## Proteome of human OCI-Ly8 lymphoma cells under DOT1L or EZH2 inhibition

OCI-Ly8 is a germinal-centre B-cell-like diffuse large B-cell lymphoma line. It was treated with vehicle (DMSO), a DOT1L inhibitor (which blocks H3 lysine 79 methylation) or an EZH2 inhibitor (which blocks the H3 lysine 27 trimethylation that Polycomb repressive complex 2 uses to silence genes).

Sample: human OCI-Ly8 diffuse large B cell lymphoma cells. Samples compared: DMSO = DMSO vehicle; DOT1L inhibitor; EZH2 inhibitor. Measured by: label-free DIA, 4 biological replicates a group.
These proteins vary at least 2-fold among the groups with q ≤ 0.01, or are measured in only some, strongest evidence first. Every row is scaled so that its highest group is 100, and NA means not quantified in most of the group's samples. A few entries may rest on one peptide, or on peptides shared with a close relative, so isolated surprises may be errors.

| Gene | DMSO | DOT1L inhibitor | EZH2 inhibitor |
| --- | --- | --- | --- |
| H1-10 | 6 | 100 | 100 |
| MX1 | 24 | 49 | 100 |
| F13A1 | 26 | 90 | 100 |
| IFIT1 | 14 | 79 | 100 |
| MET | 40 | 33 | 100 |
| PECAM1 | 57 | 100 | 29 |
| ENAH | 30 | 42 | 100 |
| HSPB1 | 31 | 58 | 100 |
| ALDH2 | 26 | 70 | 100 |
| APLP2 | 41 | 42 | 100 |
| MDK | 30 | 65 | 100 |
| IFI44L | 29 | 36 | 100 |
| IL21R | 37 | 26 | 100 |
| IFI44 | 45 | 29 | 100 |
| PACSIN3 | 24 | 39 | 100 |
| HIP1 | 14 | 100 | 86 |
| ENDOG | 100 | 82 | 33 |
| APBB2 | 41 | 36 | 100 |
| HLA-DQB1 | 27 | 100 | 56 |
| BLVRA | 29 | 42 | 100 |
| B4GALT5 | 35 | 41 | 100 |
| PLSCR1 | 43 | 55 | 100 |
| ISG20 | 93 | 100 | 43 |
| HLA-DOA | 62 | 100 | 38 |
| SIL1 | 53 | 29 | 100 |
| PTPRCAP | 49 | 39 | 100 |
| GPT2 | 48 | 51 | 100 |
| SP140 | 86 | 100 | 43 |
| RPL22L1 | 49 | 56 | 100 |
| TRPC4/TRPC5 | 42 | 100 | 29 |
| DPYSL2 | 49 | 69 | 100 |
| NDFIP2 | 48 | 60 | 100 |
| PUSL1 | 72 | 100 | 33 |
| CYP26A1 | 34 | 46 | 100 |
| PODXL | 38 | 25 | 100 |
| PLS1 | 72 | 45 | 100 |
| CPT1A | 76 | 100 | 44 |
| CPD | 46 | 58 | 100 |
| APOD | 57 | 100 | 46 |
| NEO1 | 44 | 48 | 100 |
| MX2 | 49 | 100 | 62 |
| FHL3 | 40 | 51 | 100 |
| SYTL1 | 37 | 76 | 100 |
| KIAA1549 | 31 | 57 | 100 |
| ITM2C | 46 | 79 | 100 |
| MFGE8 | 48 | 100 | 100 |
| PTPN6 | 41 | 100 | 24 |
| PNOC | 29 | 62 | 100 |
| HLA-DOB | 76 | 100 | 40 |
| GJC1 | 45 | 54 | 100 |
| IL4R | 45 | 54 | 100 |
| LRP10 | 32 | 76 | 100 |
| CTH | 48 | 57 | 100 |
| LGALS1 | 65 | 100 | 42 |
| FCGR2A/FCGR2B/FCGR2C | 59 | 100 | 39 |
| GOLM1 | 48 | 39 | 100 |
| ZMIZ1 | 35 | 87 | 100 |
| MFNG | 49 | 56 | 100 |
| ACY1 | 39 | 58 | 100 |
| CLSTN1 | 42 | 43 | 100 |
| PFN2 | 42 | 48 | 100 |
| TMEM248 | 49 | 65 | 100 |
| LRRC8D | 62 | 49 | 100 |
| FCGR2B | 71 | 100 | 45 |
| ITGB7 | 100 | 51 | 35 |
| FAM98C | 94 | 100 | 40 |
| NCF2 | 73 | 100 | 39 |
| PLD4 | 52 | 100 | 44 |
| PXN | 47 | 50 | 100 |
| SELL | NA | 100 | 34 |
| AP1S3 | 49 | 42 | 100 |
| CD151 | 41 | 73 | 100 |
| TIMP1 | 35 | 70 | 100 |
| DDAH2 | 74 | 100 | 49 |
| SGCE | 48 | 61 | 100 |
| MAP2 | 43 | 100 | 64 |
| SPIRE1 | 61 | 40 | 100 |
| TUBA1A/TUBA3E | 39 | 100 | 61 |
| ENDOD1 | 46 | 73 | 100 |
| PRELID1 | 64 | 50 | 100 |
| CORO2A | 43 | 74 | 100 |
| ARF1 | 41 | 39 | 100 |
| TMEM100 | 46 | 85 | 100 |
| IGF1R | 37 | 49 | 100 |
| DHDDS | 96 | 45 | 100 |
| FAM120C | 45 | 44 | 100 |
| ACY3 | 48 | 100 | 43 |
| SRBD1 | 47 | 71 | 100 |
| GPM6A | 45 | 85 | 100 |
| NFIA | 75 | 50 | 100 |
| ACP5 | 70 | 100 | 49 |
| HCK | 44 | 100 | 59 |
| EPSTI1 | NA | 49 | 100 |
| TBC1D4 | 81 | 43 | 100 |
| TMEM135 | 45 | 48 | 100 |
| LHPP | 45 | 60 | 100 |
| MMADHC | 61 | 45 | 100 |
| PROSER2 | 56 | 49 | 100 |
| IPPK | 100 | 75 | 47 |
| SIPA1L3 | 74 | 49 | 100 |
| DMWD | 47 | 80 | 100 |
| GPC4 | NA | 50 | 100 |

Interferon-stimulated proteins such as MX1, IFIT1, IFI44, IFI44L and PLSCR1 peak under EZH2 inhibition, in keeping with the known de-repression of interferon programmes when Polycomb silencing is lost. The linker histone H1-10 is low in vehicle-treated cells and rises to the same level with either inhibitor. In contrast, the MHC class II chains HLA-DQB1 and HLA-DOA are highest with the DOT1L inhibitor, and HLA-DOA is lowest with the EZH2 inhibitor.